Title: Polar plasma metabolites in COVID-19 patients before, during and after diagnosis (positive-ion LC-MS, early eluting)

Banked plasma from people with confirmed COVID-19 was grouped by when it was drawn: before diagnosis, within 28 days of diagnosis, or more than 28 days after it. Patients ranged from mild outpatient cases to those who were ventilated or died. Amines and other polar metabolites were measured by untargeted positive-ion LC-MS/MS.

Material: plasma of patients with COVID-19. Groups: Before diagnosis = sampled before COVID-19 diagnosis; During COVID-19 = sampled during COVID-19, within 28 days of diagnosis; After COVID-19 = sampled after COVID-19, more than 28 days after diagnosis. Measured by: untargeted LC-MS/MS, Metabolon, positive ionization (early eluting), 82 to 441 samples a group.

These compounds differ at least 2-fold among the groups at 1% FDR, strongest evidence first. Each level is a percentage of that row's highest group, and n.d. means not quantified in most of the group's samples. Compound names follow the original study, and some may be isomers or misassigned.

{"molecule": "Cysteine-glutathione disulfide", "Before diagnosis": 51, "During COVID-19": 19, "After COVID-19": 100}
{"molecule": "gamma-Glutamylalanine", "Before diagnosis": 66, "During COVID-19": 26, "After COVID-19": 100}
{"molecule": "CAR 8:0;DC", "Before diagnosis": 55, "During COVID-19": 100, "After COVID-19": 41}
{"molecule": "Trigonelline", "Before diagnosis": 59, "During COVID-19": 44, "After COVID-19": 100}
{"molecule": "Prolylglycine", "Before diagnosis": 69, "During COVID-19": 44, "After COVID-19": 100}
{"molecule": "2-Methylserine", "Before diagnosis": 47, "During COVID-19": 99, "After COVID-19": 100}
{"molecule": "Tryptophan betaine", "Before diagnosis": 67, "During COVID-19": 49, "After COVID-19": 100}

Cysteine-glutathione disulfide and gamma-glutamylalanine, both linked to glutathione turnover, are lowest during active disease. Trigonelline, a coffee-derived compound, is highest after disease and likely reflects diet. The three groups are mostly different people, and severity, treatment and lifestyle may differ between them, so these are not separated from the time point itself.